# Emiliania huxleyi cultures across a dose series of the bacterial quorum-sensing signal HHQ (1 to 117 of 470)

Axenic, non-calcifying Emiliania huxleyi CCMP2090 cultures were given 1, 10 or 100 ng/ml of 2-heptyl-4-quinolone (HHQ) or the DMSO vehicle alone. Whole cells were collected after 72 h for proteomics. HHQ is an alkylquinolone quorum-sensing signal made by marine gammaproteobacteria such as Pseudoalteromonas. At nanomolar levels it halts division of this coccolithophore without killing it, an arrest that reverses once the compound is gone. Cultures at the lowest dose grew much like controls, and the middle dose had largely recovered by 72 h.

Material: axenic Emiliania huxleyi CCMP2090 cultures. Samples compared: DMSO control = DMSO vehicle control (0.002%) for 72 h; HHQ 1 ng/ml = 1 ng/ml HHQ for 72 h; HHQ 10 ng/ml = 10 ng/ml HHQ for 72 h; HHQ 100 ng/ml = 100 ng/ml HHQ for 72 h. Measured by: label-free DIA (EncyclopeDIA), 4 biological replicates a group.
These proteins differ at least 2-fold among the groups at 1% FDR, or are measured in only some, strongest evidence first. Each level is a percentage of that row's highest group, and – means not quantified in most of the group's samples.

- EMIHUDRAFT_442264 – AAA+ ATPase domain-containing protein [R1D7M8]	DMSO control = 12, HHQ 1 ng/ml = 13, HHQ 10 ng/ml = 9, HHQ 100 ng/ml = 100
- EMIHUDRAFT_217295 – Uncharacterized protein [R1BGY4]	DMSO control = 100, HHQ 1 ng/ml = 93, HHQ 10 ng/ml = 52, HHQ 100 ng/ml = 3
- EMIHUDRAFT_436109 – F5/8 type C domain-containing protein [R1CB95]	DMSO control = 8, HHQ 1 ng/ml = 8, HHQ 10 ng/ml = 16, HHQ 100 ng/ml = 100
- EMIHUDRAFT_432589 – Palmitoyl-protein thioesterase 1 [R1DJR3]	DMSO control = 5, HHQ 1 ng/ml = 6, HHQ 10 ng/ml = 9, HHQ 100 ng/ml = 100
- EMIHUDRAFT_449516 – Uncharacterized protein [R1FFP7]	DMSO control = 7, HHQ 1 ng/ml = 7, HHQ 10 ng/ml = 13, HHQ 100 ng/ml = 100
- EMIHUDRAFT_123915 – Uncharacterized protein [R1EHK8]	DMSO control = 10, HHQ 1 ng/ml = 7, HHQ 10 ng/ml = 4, HHQ 100 ng/ml = 100
- EMIHUDRAFT_433710 – Uncharacterized protein [R1FCS2]	DMSO control = 13, HHQ 1 ng/ml = 13, HHQ 10 ng/ml = 33, HHQ 100 ng/ml = 100
- EMIHUDRAFT_441011 – Beta-lactamase-related domain-containing protein [R1FP71]	DMSO control = 8, HHQ 1 ng/ml = 3, HHQ 10 ng/ml = 10, HHQ 100 ng/ml = 100
- EMIHUDRAFT_441108 – Uncharacterized protein [R1DHP2]	DMSO control = 10, HHQ 1 ng/ml = 10, HHQ 10 ng/ml = 16, HHQ 100 ng/ml = 100
- EMIHUDRAFT_371857 – Kazal-like domain-containing protein [R1D3K0]	DMSO control = 7, HHQ 1 ng/ml = 4, HHQ 10 ng/ml = 30, HHQ 100 ng/ml = 100
- EMIHUDRAFT_432014 – Uncharacterized protein [R1CIR0]	DMSO control = 6, HHQ 1 ng/ml = 4, HHQ 10 ng/ml = 2, HHQ 100 ng/ml = 100
- EMIHUDRAFT_369425 – Putative mitochondrial chaperone BCS1 [R1DYJ2]	DMSO control = 9, HHQ 1 ng/ml = 10, HHQ 10 ng/ml = 9, HHQ 100 ng/ml = 100
- EMIHUDRAFT_430115 – Tyrosine specific protein phosphatases domain-containing protein [R1F108]	DMSO control = 5, HHQ 1 ng/ml = 8, HHQ 10 ng/ml = 8, HHQ 100 ng/ml = 100
- EMIHUDRAFT_357028 – Uncharacterized protein [R1BV48]	DMSO control = 16, HHQ 1 ng/ml = 15, HHQ 10 ng/ml = 36, HHQ 100 ng/ml = 100
- NRT1 – Putative nitrate transporter [R1FTN7]	DMSO control = 4, HHQ 1 ng/ml = 4, HHQ 10 ng/ml = 11, HHQ 100 ng/ml = 100
- EMIHUDRAFT_453035 – FAD dependent oxidoreductase domain-containing protein [R1BFS9]	DMSO control = 96, HHQ 1 ng/ml = 100, HHQ 10 ng/ml = 51, HHQ 100 ng/ml = 11
- EMIHUDRAFT_437431 – Uncharacterized protein [R1BQ03]	DMSO control = 16, HHQ 1 ng/ml = 16, HHQ 10 ng/ml = 38, HHQ 100 ng/ml = 100
- EMIHUDRAFT_464665 – Short/branched chain specific acyl-CoA dehydrogenase, mitochondrial [R1DRV8]	DMSO control = 11, HHQ 1 ng/ml = 12, HHQ 10 ng/ml = 15, HHQ 100 ng/ml = 100
- EMIHUDRAFT_448066 – VWFD domain-containing protein [R1C758]	DMSO control = 5, HHQ 1 ng/ml = 2, HHQ 10 ng/ml = 3, HHQ 100 ng/ml = 100
- EMIHUDRAFT_457242 – Dimethylglycine dehydrogenase [R1CVB7]	DMSO control = 8, HHQ 1 ng/ml = 9, HHQ 10 ng/ml = 18, HHQ 100 ng/ml = 100
- EMIHUDRAFT_446652 – Peptidase C1A papain C-terminal domain-containing protein [R1D6W9]	DMSO control = 21, HHQ 1 ng/ml = 20, HHQ 10 ng/ml = 28, HHQ 100 ng/ml = 100
- PEPCK_1 – phosphoenolpyruvate carboxykinase (ATP) [R1EG52]	DMSO control = 12, HHQ 1 ng/ml = 12, HHQ 10 ng/ml = 15, HHQ 100 ng/ml = 100
- EMIHUDRAFT_433014 – von Willebrand factor type A domain-containing protein [R1D899]	DMSO control = 12, HHQ 1 ng/ml = 13, HHQ 10 ng/ml = 15, HHQ 100 ng/ml = 100
- EMIHUDRAFT_438260 – Thiaminase-2/PQQC domain-containing protein [R1BGY5]	DMSO control = 3, HHQ 1 ng/ml = 7, HHQ 10 ng/ml = 3, HHQ 100 ng/ml = 100
- EMIHUDRAFT_435990 – Light harvesting protein [R1CCF5]	DMSO control = 95, HHQ 1 ng/ml = 77, HHQ 10 ng/ml = 100, HHQ 100 ng/ml = 9
- EMIHUDRAFT_58171 – protein-tyrosine-phosphatase [R1F1Y4]	DMSO control = 10, HHQ 1 ng/ml = 10, HHQ 10 ng/ml = 7, HHQ 100 ng/ml = 100
- EMIHUDRAFT_118474 – Diphthine--ammonia ligase [R1DT35]	DMSO control = 15, HHQ 1 ng/ml = 14, HHQ 10 ng/ml = 29, HHQ 100 ng/ml = 100
- EMIHUDRAFT_253067 – ABC transporter domain-containing protein [R1FJX3]	DMSO control = 13, HHQ 1 ng/ml = 14, HHQ 10 ng/ml = 12, HHQ 100 ng/ml = 100
- EMIHUDRAFT_95701 – SAP domain-containing protein [R1CJQ9]	DMSO control = 100, HHQ 1 ng/ml = 100, HHQ 10 ng/ml = 70, HHQ 100 ng/ml = 11
- PKS3 – Polyketide synthase [R1EQS3]	DMSO control = 100, HHQ 1 ng/ml = 99, HHQ 10 ng/ml = 70, HHQ 100 ng/ml = 22
- EMIHUDRAFT_204278 – Myb-like domain-containing protein [R1F594]	DMSO control = 93, HHQ 1 ng/ml = 100, HHQ 10 ng/ml = 78, HHQ 100 ng/ml = 7
- EMIHUDRAFT_68288 – Flavodoxin-like domain-containing protein [R1BEL8]	DMSO control = 3, HHQ 1 ng/ml = 3, HHQ 10 ng/ml = 3, HHQ 100 ng/ml = 100
- EMIHUDRAFT_448670 – Uncharacterized protein [R1D3S0]	DMSO control = 11, HHQ 1 ng/ml = 11, HHQ 10 ng/ml = 6, HHQ 100 ng/ml = 100
- EMIHUDRAFT_447063 – Phytanoyl-CoA dioxygenase [R1FGY1]	DMSO control = 18, HHQ 1 ng/ml = 17, HHQ 10 ng/ml = 40, HHQ 100 ng/ml = 100
- EMIHUDRAFT_461703 – Choice-of-anchor I domain-containing protein [R1DET2]	DMSO control = 100, HHQ 1 ng/ml = 88, HHQ 10 ng/ml = 77, HHQ 100 ng/ml = 15
- EMIHUDRAFT_419013 – Protein kinase domain-containing protein [R1CJ42]	DMSO control = 100, HHQ 1 ng/ml = 91, HHQ 10 ng/ml = 78, HHQ 100 ng/ml = 19
- EMIHUDRAFT_115029 – EF-hand domain-containing protein [R1CUK7]	DMSO control = 98, HHQ 1 ng/ml = 100, HHQ 10 ng/ml = 80, HHQ 100 ng/ml = 24
- EMIHUDRAFT_436140 – Band 7 domain-containing protein [R1DW75]	DMSO control = 15, HHQ 1 ng/ml = 17, HHQ 10 ng/ml = 33, HHQ 100 ng/ml = 100
- EMIHUDRAFT_199323 – Calponin-homology (CH) domain-containing protein [R1FZD5]	DMSO control = 13, HHQ 1 ng/ml = 7, HHQ 10 ng/ml = 16, HHQ 100 ng/ml = 100
- EMIHUDRAFT_432606 – Succinate-semialdehyde dehydrogenase [NAD(P)] [R1DVE7]	DMSO control = 22, HHQ 1 ng/ml = 21, HHQ 10 ng/ml = 41, HHQ 100 ng/ml = 100
- EMIHUDRAFT_40909 – DNA replication licensing factor MCM4 [R1FPW8]	DMSO control = 6, HHQ 1 ng/ml = 5, HHQ 10 ng/ml = 4, HHQ 100 ng/ml = 100
- EMIHUDRAFT_415770 – Putative ABC transporter [R1E5Y3]	DMSO control = 12, HHQ 1 ng/ml = 13, HHQ 10 ng/ml = 15, HHQ 100 ng/ml = 100
- EMIHUDRAFT_103787 – Uncharacterized protein [R1DG67]	DMSO control = 100, HHQ 1 ng/ml = 84, HHQ 10 ng/ml = 86, HHQ 100 ng/ml = 4
- EMIHUDRAFT_434360 – Uncharacterized protein [R1D7Y9]	DMSO control = 93, HHQ 1 ng/ml = 99, HHQ 10 ng/ml = 100, HHQ 100 ng/ml = 10
- EMIHUDRAFT_461585 – YrhK domain-containing protein [R1E1A9]	DMSO control = 90, HHQ 1 ng/ml = 100, HHQ 10 ng/ml = 68, HHQ 100 ng/ml = 6
- EMIHUDRAFT_462815 – DNA topoisomerase 1 [R1EWR7]	DMSO control = 100, HHQ 1 ng/ml = 95, HHQ 10 ng/ml = 77, HHQ 100 ng/ml = 7
- EMIHUDRAFT_199070 – Beta-lactamase-related domain-containing protein [R1FND7]	DMSO control = 95, HHQ 1 ng/ml = 100, HHQ 10 ng/ml = 73, HHQ 100 ng/ml = 11
- EMIHUDRAFT_240471 – Srp40 C-terminal domain-containing protein [R1E6G5]	DMSO control = 90, HHQ 1 ng/ml = 100, HHQ 10 ng/ml = 89, HHQ 100 ng/ml = 7
- EMIHUDRAFT_471253 – Replication protein A subunit [R1D8I0]	DMSO control = 8, HHQ 1 ng/ml = 6, HHQ 10 ng/ml = 10, HHQ 100 ng/ml = 100
- EMIHUDRAFT_237066 – Uncharacterized protein [R1CT02]	DMSO control = 17, HHQ 1 ng/ml = 18, HHQ 10 ng/ml = 18, HHQ 100 ng/ml = 100
- EMIHUDRAFT_439209 – Sigma 54 modulation/S30EA ribosomal protein C-terminal domain-containing protein [R1B4B9]	DMSO control = 28, HHQ 1 ng/ml = 27, HHQ 10 ng/ml = 17, HHQ 100 ng/ml = 100
- EMIHUDRAFT_460895 – Uncharacterized protein [R1FVL8]	DMSO control = 16, HHQ 1 ng/ml = 15, HHQ 10 ng/ml = 27, HHQ 100 ng/ml = 100
- EMIHUDRAFT_436006 – Threonylcarbamoyl-AMP synthase [R1F820]	DMSO control = 9, HHQ 1 ng/ml = 7, HHQ 10 ng/ml = 13, HHQ 100 ng/ml = 100
- EMIHUDRAFT_466244 – Uncharacterized protein [R1CPI7]	DMSO control = 88, HHQ 1 ng/ml = 100, HHQ 10 ng/ml = 97, HHQ 100 ng/ml = 8
- MCM7 – DNA replication licensing factor MCM7 [R1C2G9]	DMSO control = 4, HHQ 1 ng/ml = 5, HHQ 10 ng/ml = 5, HHQ 100 ng/ml = 100
- EMIHUDRAFT_426446 – CAAX prenyl protease [R1DPL1]	DMSO control = 22, HHQ 1 ng/ml = 23, HHQ 10 ng/ml = 37, HHQ 100 ng/ml = 100
- EMIHUDRAFT_433035 – Sulfite oxidase [R1DEP1]	DMSO control = 25, HHQ 1 ng/ml = 20, HHQ 10 ng/ml = 28, HHQ 100 ng/ml = 100
- EMIHUDRAFT_460669 – Nucleoplasmin-like domain-containing protein [R1DBR7]	DMSO control = 100, HHQ 1 ng/ml = 89, HHQ 10 ng/ml = 89, HHQ 100 ng/ml = 11
- EMIHUDRAFT_435778 – Long-chain specific acyl-CoA dehydrogenase [R1CF07]	DMSO control = 30, HHQ 1 ng/ml = 31, HHQ 10 ng/ml = 38, HHQ 100 ng/ml = 100
- EMIHUDRAFT_465281 – Helicase ATP-binding domain-containing protein [R1BL30]	DMSO control = 11, HHQ 1 ng/ml = 7, HHQ 10 ng/ml = 6, HHQ 100 ng/ml = 100
- EMIHUDRAFT_112513 – PROP1-like PPR domain-containing protein [R1F9A9]	DMSO control = 100, HHQ 1 ng/ml = 97, HHQ 10 ng/ml = 76, HHQ 100 ng/ml = 15
- VDE2 – Violaxanthin de-epoxidase [R1DNE5]	DMSO control = 85, HHQ 1 ng/ml = 100, HHQ 10 ng/ml = 76, HHQ 100 ng/ml = 9
- EMIHUDRAFT_106050 – DNA helicase [R1DI08]	DMSO control = 5, HHQ 1 ng/ml = 4, HHQ 10 ng/ml = 4, HHQ 100 ng/ml = 100
- EMIHUDRAFT_101489 – HMG box domain-containing protein [R1EF65]	DMSO control = 77, HHQ 1 ng/ml = 100, HHQ 10 ng/ml = 51, HHQ 100 ng/ml = 8
- EMIHUDRAFT_463142 – SWIM-type domain-containing protein [R1D0P1]	DMSO control = 22, HHQ 1 ng/ml = 18, HHQ 10 ng/ml = 29, HHQ 100 ng/ml = 100
- EMIHUDRAFT_470725 – Dipeptidase [R1DRI8]	DMSO control = 7, HHQ 1 ng/ml = 8, HHQ 10 ng/ml = 17, HHQ 100 ng/ml = 100
- EMIHUDRAFT_452597 – Aconitate hydratase [R1DPH4]	DMSO control = 21, HHQ 1 ng/ml = 22, HHQ 10 ng/ml = 38, HHQ 100 ng/ml = 100
- EMIHUDRAFT_212824 – Ribonucleotide reductase large subunit C-terminal domain-containing protein [R1DQP1]	DMSO control = 18, HHQ 1 ng/ml = 19, HHQ 10 ng/ml = 67, HHQ 100 ng/ml = 100
- EMIHUDRAFT_232391 – peptidylprolyl isomerase [R1D5Y4]	DMSO control = 21, HHQ 1 ng/ml = 9, HHQ 10 ng/ml = 7, HHQ 100 ng/ml = 100
- EMIHUDRAFT_468725 – Plus3 domain-containing protein [R1CYS5]	DMSO control = 100, HHQ 1 ng/ml = 82, HHQ 10 ng/ml = 40, HHQ 100 ng/ml = 4
- EMIHUDRAFT_442605 – VWFA domain-containing protein [R1F9J8]	DMSO control = 19, HHQ 1 ng/ml = 15, HHQ 10 ng/ml = 20, HHQ 100 ng/ml = 100
- EMIHUDRAFT_413815 – Flavin-containing monooxygenase [R1CZQ0]	DMSO control = 32, HHQ 1 ng/ml = 34, HHQ 10 ng/ml = 68, HHQ 100 ng/ml = 100
- EMIHUDRAFT_368369 – Methyltransferase [R1EHL3]	DMSO control = 31, HHQ 1 ng/ml = 30, HHQ 10 ng/ml = 57, HHQ 100 ng/ml = 100
- EMIHUDRAFT_66324 – Eukaryotic translation initiation factor 5B [R1DY59]	DMSO control = 89, HHQ 1 ng/ml = 100, HHQ 10 ng/ml = 87, HHQ 100 ng/ml = 13
- EMIHUDRAFT_109378 – Uncharacterized protein [R1FHI4]	DMSO control = 84, HHQ 1 ng/ml = 100, HHQ 10 ng/ml = 55, HHQ 100 ng/ml = 6
- EMIHUDRAFT_315428 – Uncharacterized protein [R1EUI9]	DMSO control = 18, HHQ 1 ng/ml = 15, HHQ 10 ng/ml = 26, HHQ 100 ng/ml = 100
- EMIHUDRAFT_439928 – Uncharacterized protein [R1DQR9]	DMSO control = 27, HHQ 1 ng/ml = 27, HHQ 10 ng/ml = 48, HHQ 100 ng/ml = 100
- EMIHUDRAFT_447532 – Uncharacterized protein [R1FSB1]	DMSO control = 100, HHQ 1 ng/ml = 97, HHQ 10 ng/ml = 97, HHQ 100 ng/ml = 28
- EMIHUDRAFT_435809 – Uncharacterized protein [R1CF62]	DMSO control = 96, HHQ 1 ng/ml = 100, HHQ 10 ng/ml = 93, HHQ 100 ng/ml = 22
- EMIHUDRAFT_352537 – Cyclic nucleotide-binding domain-containing protein [R1FFI3]	DMSO control = 29, HHQ 1 ng/ml = 26, HHQ 10 ng/ml = 29, HHQ 100 ng/ml = 100
- EMIHUDRAFT_259315 – Ribonucleotide reductase large subunit C-terminal domain-containing protein [R1D3U7]	DMSO control = 16, HHQ 1 ng/ml = 21, HHQ 10 ng/ml = 86, HHQ 100 ng/ml = 100
- EMIHUDRAFT_444279 – Choice-of-anchor I domain-containing protein [R1CI06]	DMSO control = 13, HHQ 1 ng/ml = 11, HHQ 10 ng/ml = 20, HHQ 100 ng/ml = 100
- EMIHUDRAFT_62542 – DNA replication licensing factor MCM2 [R1E153]	DMSO control = 5, HHQ 1 ng/ml = 4, HHQ 10 ng/ml = 4, HHQ 100 ng/ml = 100
- EMIHUDRAFT_451704 – Sugar phosphate transporter domain-containing protein [R1DX10]	DMSO control = 70, HHQ 1 ng/ml = 100, HHQ 10 ng/ml = 34, HHQ 100 ng/ml = 6
- EMIHUDRAFT_454147 – Fatty acid desaturase domain-containing protein [R1FY33]	DMSO control = 100, HHQ 1 ng/ml = 100, HHQ 10 ng/ml = 87, HHQ 100 ng/ml = 26
- EMIHUDRAFT_309902 – Fatty acid desaturase domain-containing protein [R1D0M8]	DMSO control = 97, HHQ 1 ng/ml = 100, HHQ 10 ng/ml = 68, HHQ 100 ng/ml = 16
- EMIHUDRAFT_415391 – MI domain-containing protein [R1D533]	DMSO control = 91, HHQ 1 ng/ml = 99, HHQ 10 ng/ml = 100, HHQ 100 ng/ml = 5
- EMIHUDRAFT_211251 – Uncharacterized protein [R1DMB8]	DMSO control = 100, HHQ 1 ng/ml = 93, HHQ 10 ng/ml = 89, HHQ 100 ng/ml = 11
- EMIHUDRAFT_309124 – GTP cyclohydrolase II [R1DWM5]	DMSO control = 16, HHQ 1 ng/ml = 29, HHQ 10 ng/ml = 34, HHQ 100 ng/ml = 100
- EMIHUDRAFT_204032 – Uncharacterized protein [R1F2C5]	DMSO control = 15, HHQ 1 ng/ml = 15, HHQ 10 ng/ml = 13, HHQ 100 ng/ml = 100
- EMIHUDRAFT_61543 – FAD/NAD(P)-binding domain-containing protein [R1EC48]	DMSO control = 10, HHQ 1 ng/ml = 7, HHQ 10 ng/ml = 29, HHQ 100 ng/ml = 100
- ICL1 – Isocitrate lyase [R1C144]	DMSO control = 31, HHQ 1 ng/ml = 29, HHQ 10 ng/ml = 34, HHQ 100 ng/ml = 100
- EMIHUDRAFT_449324 – Uncharacterized protein [R1FFH0]	DMSO control = 22, HHQ 1 ng/ml = 25, HHQ 10 ng/ml = 35, HHQ 100 ng/ml = 100
- EMIHUDRAFT_358471 – Peptidase A1 domain-containing protein [R1BK59]	DMSO control = 23, HHQ 1 ng/ml = 20, HHQ 10 ng/ml = 29, HHQ 100 ng/ml = 100
- EMIHUDRAFT_349421 – ZZ-type domain-containing protein [R1E3E3]	DMSO control = 71, HHQ 1 ng/ml = 100, HHQ 10 ng/ml = 93, HHQ 100 ng/ml = 11
- EMIHUDRAFT_437979 – Rieske domain-containing protein [R1D642]	DMSO control = 100, HHQ 1 ng/ml = 99, HHQ 10 ng/ml = 98, HHQ 100 ng/ml = 32
- ECH1 – Probable enoyl-CoA hydratase, mitochondrial [R1DW88]	DMSO control = 35, HHQ 1 ng/ml = 33, HHQ 10 ng/ml = 45, HHQ 100 ng/ml = 100
- EMIHUDRAFT_459824 – Uncharacterized protein [R1BM64]	DMSO control = 30, HHQ 1 ng/ml = 26, HHQ 10 ng/ml = 37, HHQ 100 ng/ml = 100
- EMIHUDRAFT_459681 – Beta-lactamase-related domain-containing protein [R1BQB2]	DMSO control = 24, HHQ 1 ng/ml = 19, HHQ 10 ng/ml = 30, HHQ 100 ng/ml = 100
- EMIHUDRAFT_355533 – Translation initiation factor IF2/IF5 domain-containing protein [R1C7Y0]	DMSO control = 99, HHQ 1 ng/ml = 100, HHQ 10 ng/ml = 100, HHQ 100 ng/ml = 13
- EMIHUDRAFT_354741 – 40S ribosomal protein S6 [R1CHH6]	DMSO control = 93, HHQ 1 ng/ml = 100, HHQ 10 ng/ml = 90, HHQ 100 ng/ml = 24
- EMIHUDRAFT_467805 – Uncharacterized protein [R1FJD6]	DMSO control = 100, HHQ 1 ng/ml = 93, HHQ 10 ng/ml = 87, HHQ 100 ng/ml = 31
- EMIHUDRAFT_429077 – ATP-binding cassette transporter [R1FVW7]	DMSO control = 21, HHQ 1 ng/ml = 23, HHQ 10 ng/ml = 37, HHQ 100 ng/ml = 100
- EMIHUDRAFT_436388 – Thioredoxin domain-containing protein [R1C5C5]	DMSO control = 33, HHQ 1 ng/ml = 33, HHQ 10 ng/ml = 62, HHQ 100 ng/ml = 100
- EMIHUDRAFT_445015 – Superoxide dismutase [R1C8U1]	DMSO control = 29, HHQ 1 ng/ml = 21, HHQ 10 ng/ml = 34, HHQ 100 ng/ml = 100
- EMIHUDRAFT_437163 – Peptidase C1A papain C-terminal domain-containing protein [R1DEY5]	DMSO control = 27, HHQ 1 ng/ml = 26, HHQ 10 ng/ml = 35, HHQ 100 ng/ml = 100
- EMIHUDRAFT_201423 – Secreted protein [R1FIK2]	DMSO control = 92, HHQ 1 ng/ml = 100, HHQ 10 ng/ml = 64, HHQ 100 ng/ml = 16
- AEP1 – Asparaginyl endopeptidase [R1DJH3]	DMSO control = 17, HHQ 1 ng/ml = 16, HHQ 10 ng/ml = 24, HHQ 100 ng/ml = 100
- EMIHUDRAFT_99665 – Peptidase C1A papain C-terminal domain-containing protein [R1D1L3]	DMSO control = 24, HHQ 1 ng/ml = 25, HHQ 10 ng/ml = 43, HHQ 100 ng/ml = 100
- EMIHUDRAFT_457412 – Uncharacterized protein [R1EZ28]	DMSO control = 100, HHQ 1 ng/ml = 81, HHQ 10 ng/ml = 34, HHQ 100 ng/ml = 15
- EMIHUDRAFT_450890 – Uncharacterized protein [R1EJI9]	DMSO control = 24, HHQ 1 ng/ml = 19, HHQ 10 ng/ml = 79, HHQ 100 ng/ml = 100
- EMIHUDRAFT_200297 – DNA helicase [R1G1I8]	DMSO control = 9, HHQ 1 ng/ml = 12, HHQ 10 ng/ml = 16, HHQ 100 ng/ml = 100
- EMIHUDRAFT_72853 – asparagine synthase (glutamine-hydrolyzing) [R1D1D5]	DMSO control = 98, HHQ 1 ng/ml = 100, HHQ 10 ng/ml = 77, HHQ 100 ng/ml = 33
- EMIHUDRAFT_439600 – WW domain-containing protein [R1G3T3]	DMSO control = 19, HHQ 1 ng/ml = 15, HHQ 10 ng/ml = 24, HHQ 100 ng/ml = 100
- AMT8 – Ammonium transporter [R1DMV7]	DMSO control = 97, HHQ 1 ng/ml = 100, HHQ 10 ng/ml = 93, HHQ 100 ng/ml = 25
- EMIHUDRAFT_360281 – Long-chain specific acyl-CoA dehydrogenase [R1CPW4]	DMSO control = 35, HHQ 1 ng/ml = 37, HHQ 10 ng/ml = 49, HHQ 100 ng/ml = 100
- EMIHUDRAFT_456826 – DNA sliding clamp PCNA [R1F7D1]	DMSO control = 34, HHQ 1 ng/ml = 37, HHQ 10 ng/ml = 44, HHQ 100 ng/ml = 100

Most of the strongest differences are proteins that rise sharply only at 100 ng/ml, among them a nitrate transporter, ATP-dependent PEP carboxykinase, a mitochondrial short/branched-chain acyl-CoA dehydrogenase and dimethylglycine dehydrogenase. This pattern points to a shift in nitrogen, carbon and amino-acid catabolism in arrested cells. Light-harvesting proteins fall at the top dose, consistent with reduced photosynthetic machinery, while the 1 and 10 ng/ml profiles mostly resemble the control. Many of the responsive proteins are uncharacterized in this genome.